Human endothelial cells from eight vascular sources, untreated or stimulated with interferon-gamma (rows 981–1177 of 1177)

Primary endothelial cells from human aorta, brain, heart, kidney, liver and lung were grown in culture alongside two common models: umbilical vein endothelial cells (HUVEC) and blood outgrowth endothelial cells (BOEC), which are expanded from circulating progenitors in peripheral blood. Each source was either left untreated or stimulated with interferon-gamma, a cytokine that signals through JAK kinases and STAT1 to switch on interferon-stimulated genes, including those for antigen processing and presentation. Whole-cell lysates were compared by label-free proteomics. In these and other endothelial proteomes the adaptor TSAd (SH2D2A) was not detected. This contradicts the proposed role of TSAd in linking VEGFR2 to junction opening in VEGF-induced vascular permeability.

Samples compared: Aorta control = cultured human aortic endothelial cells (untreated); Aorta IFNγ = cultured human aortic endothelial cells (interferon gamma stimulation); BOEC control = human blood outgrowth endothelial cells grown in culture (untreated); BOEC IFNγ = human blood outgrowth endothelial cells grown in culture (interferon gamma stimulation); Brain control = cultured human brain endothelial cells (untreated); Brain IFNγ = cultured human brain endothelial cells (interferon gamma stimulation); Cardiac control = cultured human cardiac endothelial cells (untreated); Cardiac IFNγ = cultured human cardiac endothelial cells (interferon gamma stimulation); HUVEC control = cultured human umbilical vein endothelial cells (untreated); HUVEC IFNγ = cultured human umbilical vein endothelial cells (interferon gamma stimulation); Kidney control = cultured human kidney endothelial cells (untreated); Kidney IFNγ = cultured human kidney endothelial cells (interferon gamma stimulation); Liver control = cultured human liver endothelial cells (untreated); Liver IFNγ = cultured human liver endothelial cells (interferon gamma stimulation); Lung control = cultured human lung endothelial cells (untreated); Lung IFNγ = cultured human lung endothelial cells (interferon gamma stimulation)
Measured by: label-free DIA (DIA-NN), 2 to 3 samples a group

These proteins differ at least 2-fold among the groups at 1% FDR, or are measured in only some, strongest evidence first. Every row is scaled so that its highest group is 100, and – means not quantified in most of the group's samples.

gene	description	Aorta control	Aorta IFNγ	BOEC control	BOEC IFNγ	Brain control	Brain IFNγ	Cardiac control	Cardiac IFNγ	HUVEC control	HUVEC IFNγ	Kidney control	Kidney IFNγ	Liver control	Liver IFNγ	Lung control	Lung IFNγ
GTF3C3	General transcription factor 3C polypeptide 3	80	75	47	44	92	84	76	74	100	99	80	70	59	62	76	66
XRCC5	X-ray repair cross-complementing protein 5	76	75	53	49	84	85	64	67	90	100	70	67	68	63	69	64
JUND	Transcription factor JunD	77	100	42	55	79	95	53	60	83	96	66	82	64	72	63	69
B4GALT5	Beta-1,4-galactosyltransferase 5	67	73	39	68	49	51	79	100	42	43	47	75	53	76	54	89
NEK6	Serine/threonine-protein kinase Nek6	77	60	78	76	88	75	100	83	63	48	77	80	70	41	59	69
ZBTB10	Zinc finger and BTB domain-containing protein 10	71	57	45	40	80	61	51	45	100	79	70	63	68	50	62	53
CIB1	Calcium and integrin-binding protein 1	65	63	80	76	49	46	100	57	63	59	65	52	47	38	71	60
RETSAT	All-trans-retinol 13,14-reductase	57	54	100	83	55	47	75	79	47	42	70	65	65	65	71	78
PLOD3	Multifunctional procollagen lysine hydroxylase and glycosyltransferase LH3	51	50	100	93	52	45	81	80	47	43	60	60	94	89	60	54
SDCBP2	Syntenin-2	38	42	41	58	96	76	52	47	100	68	66	71	76	–	67	59
PDE4D	3',5'-cyclic-AMP phosphodiesterase 4D	45	40	82	68	61	48	95	91	53	41	63	66	83	79	100	87
STAT5A/STAT5B	Signal transducer and activator of transcription 5A	64	67	54	45	65	70	63	69	89	100	55	53	68	66	58	58
MICALL2	MICAL-like protein 2	56	57	100	100	47	50	65	69	40	38	51	47	57	60	63	54
ATP11C	Phospholipid-transporting ATPase IG	57	65	53	53	51	61	81	92	64	79	51	58	85	100	55	49
PTPN14	Tyrosine-protein phosphatase non-receptor type 14	86	75	67	64	88	76	69	58	63	48	92	77	100	79	96	83
HAUS4	HAUS augmin-like complex subunit 4	94	85	45	41	100	93	53	62	98	81	72	78	56	67	67	72
PKLR	Pyruvate kinase PKLR	76	73	82	100	59	62	80	93	46	57	56	60	54	62	78	76
ILRUN	Protein ILRUN	71	95	59	65	57	76	44	69	59	100	64	87	47	76	63	98
ARPC4	Actin-related protein 2/3 complex subunit 4	67	70	74	60	61	69	97	100	89	86	59	50	74	90	66	58
ADGRL4	Adhesion G protein-coupled receptor L4	61	60	77	97	54	52	91	100	46	61	42	52	47	52	53	59
RFC2	Replication factor C subunit 2	80	82	41	44	100	98	50	48	84	84	71	76	43	48	65	62
GNPTG	N-acetylglucosamine-1-phosphotransferase subunit gamma	53	56	98	100	66	72	90	66	47	41	66	68	81	78	90	60
UCHL1	Ubiquitin carboxyl-terminal hydrolase isozyme L1	45	41	93	99	46	50	100	97	54	53	78	68	63	71	57	50
SNRPGP15/SNRPG	Putative small nuclear ribonucleoprotein G-like protein 15	45	52	49	51	52	60	57	60	79	100	50	54	48	69	44	40
TMEM30A	Cell cycle control protein 50A	53	52	100	93	57	52	74	62	52	49	62	57	58	55	51	52
CENPC	Centromere protein C	69	79	44	41	82	91	55	51	73	100	61	67	52	57	77	74
RETREG3	Reticulophagy regulator 3	49	54	94	100	46	51	83	87	47	49	57	62	80	85	59	72
IRF2	Interferon regulatory factor 2	55	99	42	60	76	98	41	54	57	100	79	97	57	77	64	70
SNRPD3	Small nuclear ribonucleoprotein Sm D3	62	62	56	56	57	73	63	68	81	100	54	57	60	77	49	50
H1-5	Histone H1.5	70	71	39	39	75	84	39	49	84	100	71	75	42	49	52	61
TBC1D20	TBC1 domain family member 20	49	58	86	100	40	47	74	66	43	44	51	58	73	55	68	72
TTYH3	Protein tweety homolog 3	73	56	72	63	85	50	63	44	77	60	100	78	71	47	97	67
CMSS1	Protein CMSS1	82	71	41	42	100	80	51	41	75	69	71	54	52	48	71	69
EYA3	Protein phosphatase EYA3	70	79	45	48	82	90	69	66	99	100	70	63	58	65	67	65
SLC30A3	Probable proton-coupled zinc antiporter SLC30A3	–	–	–	–	–	–	–	–	75	41	–	–	100	68	–	–
BRD3	Bromodomain-containing protein 3	63	53	40	41	78	74	46	45	100	86	71	56	47	51	64	40
RAB4B	Ras-related protein Rab-4B	51	67	70	75	50	70	73	100	63	70	46	65	81	88	61	87
PYCR2	Pyrroline-5-carboxylate reductase 2	61	52	100	79	72	57	69	61	55	41	69	62	71	66	62	56
MAN1B1	Endoplasmic reticulum mannosyl-oligosaccharide 1,2-alpha-mannosidase	52	52	100	97	51	50	60	61	49	48	70	66	73	70	60	61
PIN4	Peptidyl-prolyl cis-trans isomerase NIMA-interacting 4	52	49	52	57	95	90	65	59	88	88	100	80	66	70	93	66
TBL1XR1	F-box-like/WD repeat-containing protein TBL1XR1	71	60	47	42	76	78	53	56	99	100	65	53	69	71	57	51
PLEC	Plectin	63	60	76	64	60	56	61	57	47	44	86	81	65	61	97	100
OSBPL10	Oxysterol-binding protein-related protein 10	45	51	81	90	53	60	78	100	50	63	53	62	59	70	61	74
LMAN2L	VIP36-like protein	52	53	100	89	50	45	71	69	54	52	58	52	66	61	55	52
TRMT61A	tRNA (adenine(58)-N(1))-methyltransferase catalytic subunit TRMT61A	79	68	39	47	100	82	49	54	76	81	69	74	60	61	63	61
TDG	G/T mismatch-specific thymine DNA glycosylase	78	53	76	64	71	54	66	51	100	69	71	53	54	48	99	52
NAA80	N-alpha-acetyltransferase 80	76	63	62	43	39	43	65	70	61	48	100	77	70	68	94	81
BCAR3	Breast cancer anti-estrogen resistance protein 3	62	74	49	62	64	80	49	66	43	42	62	95	67	80	76	100
CPOX	Oxygen-dependent coproporphyrinogen-III oxidase, mitochondrial	77	66	85	72	63	62	86	77	52	47	62	66	100	85	73	68
WDR75	WD repeat-containing protein 75	90	84	53	47	95	85	74	72	100	93	74	62	71	59	76	64
MPZL1	Myelin protein zero-like protein 1	64	64	89	92	62	51	72	58	56	46	66	55	100	83	56	51
EXOSC9	Exosome complex component RRP45	89	75	58	47	68	71	73	74	100	93	60	54	69	64	66	63
YIF1A	Protein YIF1A	49	52	100	88	48	43	75	74	62	56	48	49	74	70	50	61
ANKS1A	Ankyrin repeat and SAM domain-containing protein 1A	47	47	73	72	60	59	56	51	66	73	68	75	100	94	72	69
KDM5B	Lysine-specific demethylase 5B	79	54	75	62	84	49	87	57	100	65	86	65	70	41	75	73
ORC3	Origin recognition complex subunit 3	78	92	45	56	95	95	74	68	100	99	70	69	72	62	69	80
RPS6KA1	Ribosomal protein S6 kinase alpha-1	44	62	46	85	54	83	46	64	46	66	47	77	46	54	46	100
EED	Polycomb protein EED	88	78	44	51	100	94	62	88	99	80	83	76	54	53	73	67
ELOVL1	Very long chain fatty acid elongase 1	65	53	100	87	65	65	76	56	46	45	81	65	68	53	94	71
SF3B3	Splicing factor 3B subunit 3	72	73	61	48	77	79	69	71	97	100	70	59	65	77	63	60
MSH2	DNA mismatch repair protein Msh2	77	73	52	45	97	92	49	51	99	100	80	80	47	46	57	55
TUBGCP5	Gamma-tubulin complex component 5	90	75	43	49	90	80	81	100	90	82	77	85	77	76	79	80
CKAP4	Cytoskeleton-associated protein 4	51	58	93	100	48	51	53	55	45	43	54	53	75	81	54	48
CWC22	Pre-mRNA-splicing factor CWC22 homolog	75	83	48	47	74	77	59	60	93	100	73	70	61	59	63	61
PDLIM7	PDZ and LIM domain protein 7	57	46	100	99	55	48	66	66	43	40	56	48	60	62	67	65
DMWD	Dystrophia myotonica WD repeat-containing protein	69	72	92	98	67	54	86	95	77	57	72	70	63	50	93	100
LGALS1	Galectin-1	62	59	93	100	64	63	77	67	47	41	71	67	90	82	77	74
PUS3	tRNA pseudouridine(38/39) synthase	61	75	40	55	74	89	40	47	52	76	76	100	44	56	71	90
BAZ2B	Bromodomain adjacent to zinc finger domain protein 2B	87	59	65	49	100	50	94	50	99	68	68	52	47	49	80	66
CTBS	Di-N-acetylchitobiase	55	58	91	100	40	47	86	89	59	64	48	43	68	97	54	49
TOE1	Target of EGR1 protein 1	88	88	50	43	100	100	64	52	99	90	66	70	62	58	57	61
PDLIM5	PDZ and LIM domain protein 5	68	63	100	90	60	60	64	61	49	52	48	50	85	92	55	58
STXBP4	Syntaxin-binding protein 4	91	74	67	45	87	68	82	45	59	45	100	80	74	46	74	64
TUBA3E	Tubulin alpha-3E chain	52	71	89	100	40	47	97	90	79	94	53	56	84	77	78	100
ZYX	Zyxin	54	51	100	100	57	60	71	57	48	44	62	56	72	59	65	61
IGF2R	Cation-independent mannose-6-phosphate receptor	68	67	79	67	51	50	100	94	57	59	52	57	68	60	64	58
C2orf76	UPF0538 protein C2orf76	65	59	100	89	62	48	84	71	86	84	62	48	91	99	46	46
AAMP	Angio-associated migratory cell protein	56	63	45	52	55	63	48	81	67	100	44	54	41	70	44	59
HAUS3	HAUS augmin-like complex subunit 3	78	83	43	50	100	93	56	64	74	70	63	80	58	55	74	75
USP3	Ubiquitin carboxyl-terminal hydrolase 3	100	83	50	53	100	79	79	56	95	81	96	84	59	47	93	79
GMDS	GDP-mannose 4,6 dehydratase	94	89	51	46	55	56	75	91	97	100	53	52	87	73	50	50
OS9	Protein OS-9	54	60	99	100	51	47	75	64	55	52	64	57	81	74	64	57
CS	Citrate synthase, mitochondrial	61	55	100	90	64	61	64	62	49	46	75	70	69	68	75	65
TSEN15	tRNA-splicing endonuclease subunit Sen15	100	85	52	43	60	62	67	55	86	82	53	47	68	82	72	70
AP2S1	AP-2 complex subunit sigma	50	57	61	47	49	60	79	81	80	90	59	47	68	100	67	46
RFX1	MHC class II regulatory factor RFX1	76	57	51	46	87	80	65	55	100	90	81	83	58	65	82	63
PEAK1	Inactive tyrosine-protein kinase PEAK1	68	54	96	56	70	62	89	67	60	46	83	72	100	70	93	82
FKBP1A	Peptidyl-prolyl cis-trans isomerase FKBP1A	57	56	100	90	59	65	61	62	49	50	68	66	74	78	59	64
SDCBP	Syntenin-1	81	64	59	50	85	69	71	67	100	74	89	75	77	69	83	64
BCAT2	Branched-chain-amino-acid aminotransferase, mitochondrial	66	56	100	84	60	57	58	61	47	46	76	73	75	70	76	69
PARP1	Poly [ADP-ribose] polymerase 1	69	71	42	42	82	90	50	55	86	100	72	80	50	55	55	59
BICD1	Protein bicaudal D homolog 1	87	89	75	65	78	76	82	47	82	69	83	66	100	95	82	62
APPL2	DCC-interacting protein 13-beta	59	44	64	48	52	45	64	61	88	77	53	41	100	65	62	51
TMEM181	Transmembrane protein 181	60	45	100	77	63	63	77	64	59	65	65	57	72	73	77	67
APTX	Aprataxin	76	74	60	66	79	82	69	61	91	100	78	82	49	60	83	86
RPP14	Ribonuclease P protein subunit p14	57	45	46	48	62	55	52	56	83	100	55	47	42	68	49	49
TIGAR	Fructose-2,6-bisphosphatase TIGAR	55	52	100	96	56	60	70	72	48	49	69	72	73	59	85	83
GNG12	Guanine nucleotide-binding protein G(I)/G(S)/G(O) subunit gamma-12	72	69	100	99	50	55	81	78	62	77	54	58	80	83	47	52
TNFRSF1A	Tumor necrosis factor receptor superfamily member 1A	80	100	49	80	70	79	60	73	66	97	50	73	69	64	45	69
PATL1	Protein PAT1 homolog 1	59	81	49	63	67	92	47	65	64	73	82	100	59	69	68	88
OAT	Ornithine aminotransferase, mitochondrial	85	60	100	66	95	64	73	71	66	43	82	65	83	69	84	65
SMC6	Structural maintenance of chromosomes protein 6	76	87	46	52	83	99	79	76	90	95	80	100	45	60	80	90
PRKAA2/PRKAA1	5'-AMP-activated protein kinase catalytic subunit alpha-2	58	52	100	82	52	51	76	69	49	50	63	52	89	72	73	65
RABEP1	Rab GTPase-binding effector protein 1	75	76	48	53	56	56	100	84	64	73	54	55	59	72	52	53
PIP5K1C	Phosphatidylinositol 4-phosphate 5-kinase type-1 gamma	48	44	100	98	60	54	72	67	68	65	77	62	68	60	69	60
ACTN1	Alpha-actinin-1	51	54	91	98	56	57	65	72	49	53	76	78	91	100	75	81
SNRPD1	Small nuclear ribonucleoprotein Sm D1	52	51	57	44	59	68	70	74	77	100	53	45	52	88	51	52
CEPT1	Choline/ethanolaminephosphotransferase 1	56	72	100	84	69	63	67	69	59	41	54	59	54	56	74	66
EPPK1/PLEC	Epiplakin	52	53	61	57	53	53	63	57	44	45	84	75	60	62	100	98
DIPK1B	Divergent protein kinase domain 1B	80	74	86	73	79	72	84	79	100	85	86	67	45	49	79	59
MAN2A1	Alpha-mannosidase 2	52	55	89	100	50	53	62	76	42	46	50	59	65	69	50	56
NR2C2	Nuclear receptor subfamily 2 group C member 2	76	76	46	56	78	75	55	59	100	92	67	71	56	53	64	68
CCDC181	Coiled-coil domain-containing protein 181	81	100	61	89	82	89	96	79	58	89	45	50	78	88	56	65
AKAP1	A-kinase anchor protein 1, mitochondrial	99	74	61	48	87	74	66	51	59	49	98	79	70	52	100	74
JUP	Junction plakoglobin	49	43	100	72	72	54	92	72	84	79	73	62	83	67	73	65
RNASEH2A	Ribonuclease H2 subunit A	72	74	46	46	100	100	60	51	73	76	68	74	44	51	74	80
NCOR2	Nuclear receptor corepressor 2	93	77	56	44	100	79	57	45	61	62	77	50	67	61	70	49
SAYSD1	SAYSvFN domain-containing protein 1	51	48	100	93	42	57	83	68	64	84	76	68	67	56	63	64
TMBIM6	Bax inhibitor 1	73	57	75	64	80	73	75	70	52	47	100	82	80	75	72	73
EMC4	ER membrane protein complex subunit 4	65	63	98	100	67	64	61	62	55	49	67	64	78	74	73	77
RB1	Retinoblastoma-associated protein	74	91	47	49	84	100	62	75	89	91	62	75	58	68	61	72
PEX11B	Peroxisomal membrane protein 11B	51	55	98	100	44	46	68	69	45	43	60	62	54	59	61	65
TXNL4B	Thioredoxin-like protein 4B	70	87	49	75	58	78	59	83	73	100	60	55	58	61	67	85
NAP1L5	Nucleosome assembly protein 1-like 5	100	80	62	44	93	72	77	56	68	52	100	73	49	53	95	68
MIER1	Mesoderm induction early response protein 1	81	100	48	62	71	95	56	64	74	90	56	72	55	67	57	64
SH3TC1	SH3 domain and tetratricopeptide repeat-containing protein 1	52	47	90	81	52	49	100	87	50	44	64	62	64	55	65	70
RPL37A	Large ribosomal subunit protein eL43	62	59	100	98	63	64	69	67	67	66	87	86	66	50	52	70
DPF2	Zinc finger protein ubi-d4	67	59	48	48	80	75	59	55	100	93	74	63	61	64	72	62
LYSMD2	LysM and putative peptidoglycan-binding domain-containing protein 2	61	75	69	87	51	58	80	87	63	73	52	58	92	100	46	53
RAB43	Ras-related protein Rab-43	59	68	54	49	55	60	51	52	59	72	44	51	90	100	57	56
TBC1D15	TBC1 domain family member 15	83	85	49	52	79	78	64	68	86	100	68	71	86	84	66	68
MYO5B/MYO5A	Unconventional myosin-Vb	77	75	93	88	79	75	100	92	70	53	94	91	44	43	76	87
DDX28	Probable ATP-dependent RNA helicase DDX28	90	67	63	50	100	72	82	72	54	44	99	86	61	60	93	63
NACC2	Nucleus accumbens-associated protein 2	97	61	66	52	80	65	52	45	57	48	81	73	79	45	100	82
LIMS1	LIM and senescent cell antigen-like-containing domain protein 1	60	51	100	85	51	53	77	72	79	74	53	60	66	49	61	69
STIM2	Stromal interaction molecule 2	67	96	45	52	58	88	49	53	68	90	77	95	47	78	69	100
FGD6	FYVE, RhoGEF and PH domain-containing protein 6	77	100	71	90	59	79	61	89	71	92	45	84	60	81	60	86
XRCC1	DNA repair protein XRCC1	88	81	49	54	98	87	65	60	98	100	77	81	60	55	80	85
NHSL1	NHS-like protein 1	85	84	73	67	97	90	71	49	95	74	95	83	97	99	100	70
CAPZA2	F-actin-capping protein subunit alpha-2	63	71	69	59	60	72	94	97	99	100	58	58	71	92	62	50
HDAC2	Histone deacetylase 2	87	79	60	49	90	77	71	59	100	86	73	66	57	49	59	48
HDAC3	Histone deacetylase 3	70	85	49	47	82	72	56	63	100	95	69	70	51	60	75	76
SLC7A6	Y+L amino acid transporter 2	64	46	100	76	69	54	66	60	72	56	76	61	51	48	69	71
WRNIP1	ATPase WRNIP1	76	79	48	51	70	65	58	58	92	100	63	63	67	70	59	62
FLNB	Filamin-B	46	46	100	91	53	56	62	70	51	57	61	63	52	54	58	65
H2BC20P/H2BC19P	Putative histone H2B type 2-C	70	77	50	52	77	82	48	45	90	100	79	76	51	54	73	76
B4GALT7	Beta-1,4-galactosyltransferase 7	59	58	99	100	55	52	66	63	58	49	62	61	91	66	62	61
MBOAT7	Membrane-bound acylglycerophosphatidylinositol O-acyltransferase MBOAT7	51	56	98	100	60	59	70	79	56	56	77	71	48	57	65	59
FRMD8	FERM domain-containing protein 8	47	67	77	98	45	66	70	79	44	56	55	83	61	79	80	100
HERPUD2	Homocysteine-responsive endoplasmic reticulum-resident ubiquitin-like domain member 2 protein	51	73	100	100	46	53	56	56	62	75	56	74	48	50	52	78
PNMA1	Paraneoplastic antigen Ma1	85	67	46	49	88	75	72	52	61	64	100	82	65	54	90	77
ACAT2	Acetyl-CoA acetyltransferase, cytosolic	66	60	49	47	99	100	78	82	91	86	96	92	94	96	87	93
BLOC1S6	Biogenesis of lysosome-related organelles complex 1 subunit 6	71	94	45	71	45	74	75	90	73	100	71	64	51	72	70	79
BCAP29	B-cell receptor-associated protein 29	68	84	78	100	55	69	62	78	50	54	62	76	72	84	69	81
PAPOLA	Poly(A) polymerase alpha	80	83	55	49	84	82	72	70	94	100	64	61	64	68	65	63
ABCD1	ATP-binding cassette sub-family D member 1	54	67	80	100	45	55	69	78	46	56	51	66	77	80	58	70
SP3	Transcription factor Sp3	87	83	45	63	78	87	63	52	82	100	65	81	51	56	74	54
DUSP6	Dual specificity protein phosphatase 6	51	100	49	61	45	74	53	79	67	87	56	78	56	89	51	68
DUS3L	tRNA-dihydrouridine(47) synthase [NAD(P)(+)]-like	85	84	50	47	88	86	64	67	95	94	80	73	59	58	100	91
PRPF38B	Pre-mRNA-splicing factor 38B	78	74	72	70	59	62	65	79	83	100	50	58	59	67	60	63
ANKRD13A	Ankyrin repeat domain-containing protein 13A	49	74	64	80	58	73	65	96	66	100	63	77	91	99	68	71
MRPL21	Large ribosomal subunit protein bL21m	83	71	57	47	72	69	90	83	78	85	65	61	70	100	72	56
UTP4	U3 small nucleolar RNA-associated protein 4 homolog	73	71	59	48	100	73	71	63	88	72	91	70	65	63	82	72
ATM	Serine-protein kinase ATM	66	80	47	51	73	85	89	99	76	80	94	100	48	69	66	76
MIDEAS	Mitotic deacetylase-associated SANT domain protein	73	86	64	59	78	96	48	57	85	81	77	86	56	65	97	100
RAD21	Double-strand-break repair protein rad21 homolog	73	82	48	51	78	86	52	60	88	100	71	75	48	56	57	63
EML1	Echinoderm microtubule-associated protein-like 1	66	49	100	97	58	47	74	73	74	69	61	55	60	54	68	60
STOM	Stomatin	66	81	47	65	51	61	75	93	61	70	63	75	92	100	56	67
UBR7	Putative E3 ubiquitin-protein ligase UBR7	99	100	49	47	88	87	58	60	91	80	64	72	56	60	65	75
FAM8A1	Protein FAM8A1	74	77	100	80	52	50	67	75	61	70	47	60	80	95	72	76
SMC1A	Structural maintenance of chromosomes protein 1A	78	88	48	50	81	88	56	63	86	100	75	84	53	55	61	68
TIMM9	Mitochondrial import inner membrane translocase subunit Tim9	87	78	73	61	71	65	100	95	81	78	53	49	84	86	56	58
DDB1	DNA damage-binding protein 1	85	78	66	50	88	87	91	88	97	100	80	73	74	84	75	70
GEMIN2	Gem-associated protein 2	100	96	50	47	99	87	60	56	93	86	78	90	65	64	92	70
RANBP3	Ran-binding protein 3	62	63	56	48	64	67	63	66	85	100	59	59	62	76	56	54
QTRT2	Queuine tRNA-ribosyltransferase accessory subunit 2	90	80	58	48	100	84	70	82	79	85	65	75	60	58	87	72
OXA1L	Mitochondrial inner membrane protein OXA1L	91	71	100	98	97	75	80	66	65	47	99	89	74	52	93	69
POGK	Pogo transposable element with KRAB domain	78	65	52	50	92	81	53	47	100	93	83	76	60	60	75	63
NEDD4L	E3 ubiquitin-protein ligase NEDD4-like	72	78	96	91	82	87	96	88	91	95	49	58	91	100	77	80
SMARCB1	SWI/SNF-related matrix-associated actin-dependent regulator of chromatin subfamily B member 1	84	84	48	60	84	78	69	60	100	100	86	80	62	64	72	74
NFKB1	Nuclear factor NF-kappa-B p105 subunit	64	81	50	57	63	74	62	74	71	90	54	65	79	100	53	61
RXRB	Retinoic acid receptor RXR-beta	79	59	53	63	69	75	62	80	96	100	68	55	50	67	67	57
STX11	Syntaxin-11	61	80	60	86	55	90	54	90	54	87	48	58	57	100	58	58
FKBP1B	Peptidyl-prolyl cis-trans isomerase FKBP1B	90	83	100	89	60	57	83	78	60	50	57	67	54	58	74	66
RFC4	Replication factor C subunit 4	86	84	50	47	95	100	52	53	91	89	71	78	52	58	57	60
MDN1	Midasin	89	77	63	48	100	74	69	57	89	69	87	68	51	50	74	64
ATPAF2	ATP synthase mitochondrial F1 complex assembly factor 2	80	71	61	50	68	74	94	86	88	93	67	60	69	100	64	47
MEAK7	MTOR-associated protein MEAK7	53	49	86	85	64	63	72	69	53	55	72	72	100	88	72	69
RBMS2	RNA-binding motif, single-stranded-interacting protein 2	69	72	87	100	80	84	66	63	58	50	71	84	71	77	72	82
IRF2BP1	Interferon regulatory factor 2-binding protein 1	75	84	50	48	64	72	60	64	94	100	67	74	56	60	59	61
CLCC1	Chloride channel CLIC-like protein 1	58	60	91	100	49	52	76	77	55	54	53	56	86	73	59	63
TXNRD1	Thioredoxin reductase 1, cytoplasmic	90	79	98	95	74	76	100	98	50	48	69	71	88	86	70	69
NRM	Nurim	66	71	59	75	69	70	54	71	91	100	67	66	50	63	60	74
BCAS3	BCAS3 microtubule associated cell migration factor	61	64	96	81	56	50	97	100	70	74	59	67	81	77	82	88
FSCN1	Fascin	62	49	84	70	63	58	99	100	79	72	66	54	80	81	64	54
CD151	CD151 antigen	68	52	91	74	71	61	83	76	56	50	67	53	100	85	77	59
SFXN4	Sideroflexin-4	67	62	95	100	81	80	79	84	50	51	89	83	84	84	90	91